Proteome of Sinorhizobium meliloti 2011 wild type and ΔactJ mutant under copper and zinc stress (1 to 108 of 216)

Wild-type Sinorhizobium meliloti 2011 and a mutant lacking ActJ were grown in defined GSM medium at pH 7.0 and then exposed for 2 h to 185 µM copper sulfate, 25 µM zinc sulfate, or no added metal. ActJ is the response regulator of the ActJK two-component system, previously known for its role in acid tolerance. ActJK drives expression of its own operon from the promoter region upstream of degP1, which encodes a periplasmic protease, and this promoter responds to copper and zinc.

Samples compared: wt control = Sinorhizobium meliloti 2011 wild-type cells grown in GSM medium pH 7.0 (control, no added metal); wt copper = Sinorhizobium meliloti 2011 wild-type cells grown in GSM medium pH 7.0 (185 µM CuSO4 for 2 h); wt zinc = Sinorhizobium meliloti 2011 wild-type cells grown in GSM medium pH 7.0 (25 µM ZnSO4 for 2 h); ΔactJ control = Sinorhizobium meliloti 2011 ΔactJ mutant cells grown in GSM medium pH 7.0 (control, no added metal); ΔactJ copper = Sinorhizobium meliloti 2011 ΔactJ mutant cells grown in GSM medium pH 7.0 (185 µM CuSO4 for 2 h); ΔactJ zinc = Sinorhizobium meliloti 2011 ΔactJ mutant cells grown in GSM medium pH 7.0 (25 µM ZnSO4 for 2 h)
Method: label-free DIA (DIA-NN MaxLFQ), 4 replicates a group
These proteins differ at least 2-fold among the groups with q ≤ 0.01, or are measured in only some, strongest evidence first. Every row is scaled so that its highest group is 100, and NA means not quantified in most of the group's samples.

ibpA (Probable heat shock protein); wt control = <1, wt copper = 100, wt zinc = <1, ΔactJ control = NA, ΔactJ copper = 94, ΔactJ zinc = <1
SMa1038 (Copper-containing oxidoreductase); wt control = <1, wt copper = 30, wt zinc = 2, ΔactJ control = NA, ΔactJ copper = 100, ΔactJ zinc = 2
R03107 (L-proline cis-4-hydroxylase); wt control = 2, wt copper = 55, wt zinc = 20, ΔactJ control = 2, ΔactJ copper = 100, ΔactJ zinc = 17
SMc02283 (Copper-containing oxidoreductase signal peptide protein); wt control = 3, wt copper = 20, wt zinc = 8, ΔactJ control = 4, ΔactJ copper = 100, ΔactJ zinc = 7
SMa1009 (Heavy metal binding protein); wt control = 4, wt copper = 52, wt zinc = 4, ΔactJ control = 3, ΔactJ copper = 100, ΔactJ zinc = 4
SMc00814 (Hypothetical signal peptide protein); wt control = 17, wt copper = 8, wt zinc = 96, ΔactJ control = 20, ΔactJ copper = 11, ΔactJ zinc = 100
actP2 (Copper-transporting ATPase 2); wt control = 8, wt copper = 61, wt zinc = 10, ΔactJ control = 8, ΔactJ copper = 100, ΔactJ zinc = 7
SMc02281 (TolC family protein); wt control = NA, wt copper = 26, wt zinc = 2, ΔactJ control = 2, ΔactJ copper = 100, ΔactJ zinc = 2
SM_b20560 (HMA domain-containing protein); wt control = 6, wt copper = 36, wt zinc = 7, ΔactJ control = 5, ΔactJ copper = 100, ΔactJ zinc = 6
SMc00371 (Uncharacterized protein); wt control = 45, wt copper = 3, wt zinc = 100, ΔactJ control = 33, ΔactJ copper = 2, ΔactJ zinc = 50
SMc04128 (Heavy metal transporting ATPase); wt control = 17, wt copper = 25, wt zinc = 99, ΔactJ control = 16, ΔactJ copper = 23, ΔactJ zinc = 100
SMa1037 (TolC family protein); wt control = 5, wt copper = 23, wt zinc = 7, ΔactJ control = 4, ΔactJ copper = 100, ΔactJ zinc = 5
SMc00949 (Hemimethylated DNA-binding domain-containing protein); wt control = NA, wt copper = 100, wt zinc = 6, ΔactJ control = 4, ΔactJ copper = 74, ΔactJ zinc = 5
degP1 (Probable periplasmic serine endoprotease DegP-like); wt control = 20, wt copper = 100, wt zinc = 29, ΔactJ control = 13, ΔactJ copper = 14, ΔactJ zinc = 13
SMc00591 (Signal peptide protein); wt control = 10, wt copper = 100, wt zinc = 25, ΔactJ control = 11, ΔactJ copper = 91, ΔactJ zinc = 16
hmrR2 (Heavy metal-dependent transcription regulator 2); wt control = 16, wt copper = 67, wt zinc = 17, ΔactJ control = 16, ΔactJ copper = 100, ΔactJ zinc = 15
SMc02284 (Hypothetical signal peptide protein); wt control = 15, wt copper = 36, wt zinc = 16, ΔactJ control = 15, ΔactJ copper = 100, ΔactJ zinc = 15
SMc02156 (Major antigenic peptide PEB); wt control = 14, wt copper = 13, wt zinc = 83, ΔactJ control = 15, ΔactJ copper = 20, ΔactJ zinc = 100
SMc00109 (Probable transcriptional regulator); wt control = 16, wt copper = 100, wt zinc = 83, ΔactJ control = 16, ΔactJ copper = 79, ΔactJ zinc = 77
hspC2 (HspC2 heat shock protein); wt control = 11, wt copper = 30, wt zinc = 56, ΔactJ control = 16, ΔactJ copper = 100, ΔactJ zinc = 63
katA (Catalase A); wt control = 19, wt copper = 54, wt zinc = 81, ΔactJ control = 24, ΔactJ copper = 88, ΔactJ zinc = 100
macA (Membrane-fusion protein); wt control = 10, wt copper = 100, wt zinc = 12, ΔactJ control = 9, ΔactJ copper = 16, ΔactJ zinc = 10
SMa1207 (Transcriptional regulator, CAP/Crp family); wt control = 9, wt copper = 48, wt zinc = 41, ΔactJ control = 12, ΔactJ copper = 100, ΔactJ zinc = 54
clpB (Chaperone protein ClpB); wt control = 26, wt copper = 76, wt zinc = 33, ΔactJ control = 27, ΔactJ copper = 100, ΔactJ zinc = 29
SM_b20495 (Tetratricopeptide repeat protein); wt control = 11, wt copper = 70, wt zinc = 10, ΔactJ control = 16, ΔactJ copper = 100, ΔactJ zinc = 12
SMc02769 (Conserved hypothetical transmembrane protein); wt control = NA, wt copper = 100, wt zinc = 8, ΔactJ control = NA, ΔactJ copper = 77, ΔactJ zinc = NA
actP1 (Copper-transporting ATPase 1); wt control = 5, wt copper = 69, wt zinc = NA, ΔactJ control = 9, ΔactJ copper = 100, ΔactJ zinc = 5
SM_b21432 (Iron uptake ABC transporter periplasmic solute-binding protein); wt control = 96, wt copper = 25, wt zinc = 81, ΔactJ control = 100, ΔactJ copper = 34, ΔactJ zinc = 76
mcpX (Probable chemoreceptor (Methyl-accepting chemotaxis) transmembrane protein); wt control = 37, wt copper = 82, wt zinc = 28, ΔactJ control = 72, ΔactJ copper = 100, ΔactJ zinc = 44
SM_b21431 (Fe/B12 periplasmic-binding domain-containing protein); wt control = 100, wt copper = 25, wt zinc = 79, ΔactJ control = 100, ΔactJ copper = 33, ΔactJ zinc = 69
SM_b20162 (Probable transcriptional regulator); wt control = 100, wt copper = 8, wt zinc = 66, ΔactJ control = 51, ΔactJ copper = 8, ΔactJ zinc = 45
thtR (Exported sulfurtransferase, Rhodanese protein); wt control = 100, wt copper = 31, wt zinc = 71, ΔactJ control = 96, ΔactJ copper = 27, ΔactJ zinc = 62
nosL (NosL copper chaperone); wt control = 13, wt copper = 28, wt zinc = 87, ΔactJ control = 21, ΔactJ copper = 100, ΔactJ zinc = 89
ligT (RNA 2',3'-cyclic phosphodiesterase); wt control = 25, wt copper = 99, wt zinc = 21, ΔactJ control = 21, ΔactJ copper = 100, ΔactJ zinc = 22
SMa1153 (BON domain-containing protein); wt control = NA, wt copper = 44, wt zinc = 15, ΔactJ control = NA, ΔactJ copper = 100, ΔactJ zinc = 12
SMc01504 (Receiver domain); wt control = 90, wt copper = 29, wt zinc = 100, ΔactJ control = 91, ΔactJ copper = 31, ΔactJ zinc = 78
SMc01590 (SH3b domain-containing protein); wt control = 89, wt copper = 26, wt zinc = 100, ΔactJ control = 79, ΔactJ copper = 23, ΔactJ zinc = 69
znuC (Zinc import ATP-binding protein ZnuC); wt control = 21, wt copper = 100, wt zinc = 23, ΔactJ control = 21, ΔactJ copper = 56, ΔactJ zinc = 23
exsG (Blue-light-activated histidine kinase); wt control = 97, wt copper = 16, wt zinc = 100, ΔactJ control = 90, ΔactJ copper = 22, ΔactJ zinc = 82
SMc01505 (Anti-sigma factor); wt control = 88, wt copper = 25, wt zinc = 100, ΔactJ control = 89, ΔactJ copper = 22, ΔactJ zinc = 87
macB (Macrolide export ATP-binding/permease protein MacB); wt control = 16, wt copper = 100, wt zinc = 26, ΔactJ control = 19, ΔactJ copper = 19, ΔactJ zinc = 11
mcpZ (Probable methyl-accepting chemotaxis protein); wt control = 35, wt copper = 86, wt zinc = 26, ΔactJ control = 61, ΔactJ copper = 100, ΔactJ zinc = 49
SMc04341 (Periplasmic substrate-binding protein); wt control = 100, wt copper = 32, wt zinc = 97, ΔactJ control = 93, ΔactJ copper = 40, ΔactJ zinc = 99
SM_b21480 (DUF982 domain-containing protein); wt control = 68, wt copper = 5, wt zinc = 100, ΔactJ control = 59, ΔactJ copper = NA, ΔactJ zinc = 55
lon (Lon protease); wt control = 36, wt copper = 89, wt zinc = 41, ΔactJ control = 39, ΔactJ copper = 100, ΔactJ zinc = 46
mexF1 (Efflux pump membrane transporter); wt control = 12, wt copper = 81, wt zinc = 100, ΔactJ control = 14, ΔactJ copper = 94, ΔactJ zinc = 44
rsfS (Ribosomal silencing factor RsfS); wt control = 31, wt copper = 87, wt zinc = 31, ΔactJ control = 35, ΔactJ copper = 100, ΔactJ zinc = 31
SMc03774 (Acetyltransferase); wt control = 100, wt copper = 16, wt zinc = 42, ΔactJ control = 23, ΔactJ copper = 23, ΔactJ zinc = 23
SMa0134 (General stress protein 17M-like domain-containing protein); wt control = 78, wt copper = 22, wt zinc = 100, ΔactJ control = 79, ΔactJ copper = 29, ΔactJ zinc = 59
SM_b21379 (DUF427 domain-containing protein); wt control = 32, wt copper = 84, wt zinc = 43, ΔactJ control = 32, ΔactJ copper = 100, ΔactJ zinc = 37
hemA (5-aminolevulinate synthase); wt control = 21, wt copper = 43, wt zinc = 71, ΔactJ control = 24, ΔactJ copper = 63, ΔactJ zinc = 100
SM_b21440 (DUF4168 domain-containing protein); wt control = NA, wt copper = 22, wt zinc = 8, ΔactJ control = NA, ΔactJ copper = 100, ΔactJ zinc = 11
SMc01342 (Outer membrane protein); wt control = 94, wt copper = 32, wt zinc = 98, ΔactJ control = 100, ΔactJ copper = 32, ΔactJ zinc = 89
exoN (UTP--glucose-1-phosphate uridylyltransferase); wt control = 51, wt copper = 39, wt zinc = 98, ΔactJ control = 55, ΔactJ copper = 34, ΔactJ zinc = 100
SMc01769 (Murein L,D-transpeptidase); wt control = 92, wt copper = 77, wt zinc = 40, ΔactJ control = 100, ΔactJ copper = 92, ΔactJ zinc = 45
SMc00885 (Hypothetical transmembrane signal peptide protein); wt control = 74, wt copper = 24, wt zinc = 100, ΔactJ control = 74, ΔactJ copper = 25, ΔactJ zinc = 81
SMc01106 (Probable small heat shock protein); wt control = 39, wt copper = 83, wt zinc = 41, ΔactJ control = 38, ΔactJ copper = 100, ΔactJ zinc = 41
SMa1134 (DUF305 domain-containing protein); wt control = 20, wt copper = 14, wt zinc = 100, ΔactJ control = 18, ΔactJ copper = 77, ΔactJ zinc = 89
rhlE2 (ATP-dependent RNA helicase protein); wt control = 72, wt copper = 28, wt zinc = 60, ΔactJ control = 100, ΔactJ copper = 30, ΔactJ zinc = 89
minD (Septum site-determining protein MinD); wt control = 85, wt copper = 52, wt zinc = 90, ΔactJ control = 100, ΔactJ copper = 37, ΔactJ zinc = 94
SMc02900 (DUF1127 domain-containing protein); wt control = 13, wt copper = 58, wt zinc = 18, ΔactJ control = 36, ΔactJ copper = 100, ΔactJ zinc = 60
RB0906 (UPF0337 protein RB0906); wt control = 68, wt copper = 21, wt zinc = 100, ΔactJ control = 76, ΔactJ copper = 28, ΔactJ zinc = 55
SM_b20173 (Methanol dehydrogenase protein, large subunit); wt control = 43, wt copper = 10, wt zinc = 77, ΔactJ control = 78, ΔactJ copper = 26, ΔactJ zinc = 100
SMc03121 (Methionine ABC transporter, periplasmic solute-binding component); wt control = 100, wt copper = 34, wt zinc = 75, ΔactJ control = 63, ΔactJ copper = 38, ΔactJ zinc = 59
SMc00821 (DUF1127 domain-containing protein); wt control = 100, wt copper = 19, wt zinc = 29, ΔactJ control = 22, ΔactJ copper = NA, ΔactJ zinc = 11
SMc03773 (Acetyltransferase); wt control = 100, wt copper = 5, wt zinc = 33, ΔactJ control = 21, ΔactJ copper = 13, ΔactJ zinc = 9
pcaB (3-carboxy-cis,cis-muconate cycloisomerase protein); wt control = 76, wt copper = 39, wt zinc = 100, ΔactJ control = 88, ΔactJ copper = 33, ΔactJ zinc = 86
cysH (Adenosine 5'-phosphosulfate reductase); wt control = 41, wt copper = 100, wt zinc = 45, ΔactJ control = 49, ΔactJ copper = 98, ΔactJ zinc = 56
SMc00800 (Hypothetical transmembrane protein); wt control = 100, wt copper = 23, wt zinc = 96, ΔactJ control = 60, ΔactJ copper = 25, ΔactJ zinc = 37
nex18 (Nex18 Symbiotically induced conserved protein); wt control = 35, wt copper = 68, wt zinc = 100, ΔactJ control = 36, ΔactJ copper = 61, ΔactJ zinc = 79
rpoE2 (RNA polymerase sigma factor); wt control = 97, wt copper = 31, wt zinc = 100, ΔactJ control = 95, ΔactJ copper = 29, ΔactJ zinc = 96
SMa0034 (Serralysin-like metalloprotease); wt control = 40, wt copper = 100, wt zinc = 16, ΔactJ control = 34, ΔactJ copper = 95, ΔactJ zinc = 18
SMc00084 (Uncharacterized protein); wt control = 25, wt copper = 68, wt zinc = 86, ΔactJ control = 31, ΔactJ copper = 100, ΔactJ zinc = 98
SM_b20708 (Methylated-DNA--protein-cysteine methyltransferase); wt control = 27, wt copper = 82, wt zinc = 33, ΔactJ control = 31, ΔactJ copper = 100, ΔactJ zinc = 31
SMa1231 (UspA domain-containing protein); wt control = 48, wt copper = 60, wt zinc = 72, ΔactJ control = 45, ΔactJ copper = 100, ΔactJ zinc = 66
msrA2 (Peptide methionine sulfoxide reductase MsrA 2); wt control = 82, wt copper = 27, wt zinc = 100, ΔactJ control = 97, ΔactJ copper = 52, ΔactJ zinc = 83
SMa1041 (Copper binding protein); wt control = 28, wt copper = 35, wt zinc = 43, ΔactJ control = 34, ΔactJ copper = 100, ΔactJ zinc = 54
SM_b21683 (DUF3606 domain-containing protein); wt control = 76, wt copper = 25, wt zinc = 100, ΔactJ control = 91, ΔactJ copper = 35, ΔactJ zinc = 88
sinI (Acyl-homoserine-lactone synthase); wt control = 33, wt copper = 65, wt zinc = 32, ΔactJ control = 34, ΔactJ copper = 100, ΔactJ zinc = 35
SMa2061 (non-specific serine/threonine protein kinase); wt control = 88, wt copper = 40, wt zinc = 91, ΔactJ control = 96, ΔactJ copper = 45, ΔactJ zinc = 100
moaA (GTP 3',8-cyclase); wt control = 36, wt copper = 78, wt zinc = 75, ΔactJ control = 34, ΔactJ copper = 100, ΔactJ zinc = 73
SMc04344 (Hypothetical signal peptide protein); wt control = 100, wt copper = 27, wt zinc = 95, ΔactJ control = 74, ΔactJ copper = 29, ΔactJ zinc = 63
SMc04164 (DUF1127 domain-containing protein); wt control = 70, wt copper = 100, wt zinc = NA, ΔactJ control = NA, ΔactJ copper = 55, ΔactJ zinc = 14
R00106 (Probable phosphoketolase 1); wt control = 75, wt copper = 37, wt zinc = 100, ΔactJ control = 85, ΔactJ copper = 39, ΔactJ zinc = 84
SMa5002 (PepSY domain-containing protein); wt control = 64, wt copper = 21, wt zinc = 100, ΔactJ control = 53, ΔactJ copper = 27, ΔactJ zinc = 61
SMa1746 (ABC transporter, periplasmic solute-binding protein); wt control = 92, wt copper = 48, wt zinc = 58, ΔactJ control = 100, ΔactJ copper = 53, ΔactJ zinc = 58
flgD (Basal-body rod modification protein FlgD); wt control = 66, wt copper = 41, wt zinc = 100, ΔactJ control = 68, ΔactJ copper = 27, ΔactJ zinc = 72
dlhH (Probable carboxymethylenebutenolidase); wt control = 51, wt copper = 48, wt zinc = 100, ΔactJ control = 49, ΔactJ copper = 60, ΔactJ zinc = 95
SMc05008 (Hypothetical signal peptide protein); wt control = 26, wt copper = 100, wt zinc = 71, ΔactJ control = 29, ΔactJ copper = 74, ΔactJ zinc = 60
SMa1082 (Spy/CpxP family protein refolding chaperone); wt control = 33, wt copper = 43, wt zinc = 55, ΔactJ control = 32, ΔactJ copper = 100, ΔactJ zinc = 50
SMc01242 (Signal peptide protein); wt control = 50, wt copper = 51, wt zinc = 83, ΔactJ control = 53, ΔactJ copper = 50, ΔactJ zinc = 100
SMc00367 (Nuclear transport factor 2 family protein); wt control = 25, wt copper = 66, wt zinc = 27, ΔactJ control = 24, ΔactJ copper = 100, ΔactJ zinc = 29
SMa1086 (CBS domain-containing protein); wt control = 30, wt copper = 44, wt zinc = 68, ΔactJ control = 32, ΔactJ copper = 100, ΔactJ zinc = 66
smoK (C6 polyol ABC transporter, ATP-binding component); wt control = 60, wt copper = 30, wt zinc = 76, ΔactJ control = 58, ΔactJ copper = 43, ΔactJ zinc = 100
tacA (Sigma-54-dependent transcription regulator); wt control = 59, wt copper = 100, wt zinc = 48, ΔactJ control = 84, ΔactJ copper = 99, ΔactJ zinc = 58
SMa1683 (Arylsulfatase); wt control = 87, wt copper = 33, wt zinc = 81, ΔactJ control = 100, ΔactJ copper = 33, ΔactJ zinc = 70
asfA (Oxidoreductase); wt control = 27, wt copper = 100, wt zinc = 40, ΔactJ control = 31, ΔactJ copper = 65, ΔactJ zinc = 39
lpxC (UDP-3-O-acyl-N-acetylglucosamine deacetylase); wt control = 83, wt copper = 38, wt zinc = 73, ΔactJ control = 94, ΔactJ copper = 24, ΔactJ zinc = 100
ispG (4-hydroxy-3-methylbut-2-en-1-yl diphosphate synthase (flavodoxin)); wt control = 55, wt copper = 86, wt zinc = 70, ΔactJ control = 46, ΔactJ copper = 100, ΔactJ zinc = 70
znuA (High-affinity zinc uptake system protein ZnuA); wt control = 36, wt copper = 100, wt zinc = 34, ΔactJ control = 29, ΔactJ copper = 86, ΔactJ zinc = 32
SMc01583 (Glucose/Sorbosone dehydrogenase domain-containing protein); wt control = 62, wt copper = 33, wt zinc = 95, ΔactJ control = 54, ΔactJ copper = 48, ΔactJ zinc = 100
glnT (Glutamine synthetase); wt control = 45, wt copper = 45, wt zinc = 41, ΔactJ control = 97, ΔactJ copper = 100, ΔactJ zinc = 89
cah (Carbonic anhydrase); wt control = NA, wt copper = NA, wt zinc = 73, ΔactJ control = NA, ΔactJ copper = 19, ΔactJ zinc = 100
cheW3 (Chemotaxis protein); wt control = 30, wt copper = 75, wt zinc = 24, ΔactJ control = 62, ΔactJ copper = 100, ΔactJ zinc = 39
SMc01488 (Hypothetical transmembrane protein); wt control = 48, wt copper = 39, wt zinc = 80, ΔactJ control = 64, ΔactJ copper = 36, ΔactJ zinc = 100
SMa1131 (Metallo-beta-lactamase superfamily protein); wt control = 35, wt copper = 50, wt zinc = 64, ΔactJ control = 25, ΔactJ copper = 100, ΔactJ zinc = 45
SMc01557 (Hypothetical signal peptide protein); wt control = 25, wt copper = 50, wt zinc = 87, ΔactJ control = 20, ΔactJ copper = 67, ΔactJ zinc = 100
SM_b21550 (Sulphur transport domain-containing protein); wt control = 27, wt copper = 100, wt zinc = 30, ΔactJ control = 30, ΔactJ copper = 89, ΔactJ zinc = 43

Under copper, both strains show their highest levels of copper-handling proteins: the copper-transporting ATPases ActP1 and ActP2, copper-containing oxidoreductases, HMA-domain metal-binding proteins and TolC-family efflux components, together with the chaperones IbpA and ClpB. The heavy-metal-transporting ATPase SMc04128 instead peaks under zinc in both strains. DegP1 and the efflux component MacA rise with copper in the wild type but stay near control levels in the ΔactJ mutant, while two iron-uptake periplasmic binding proteins fall under copper.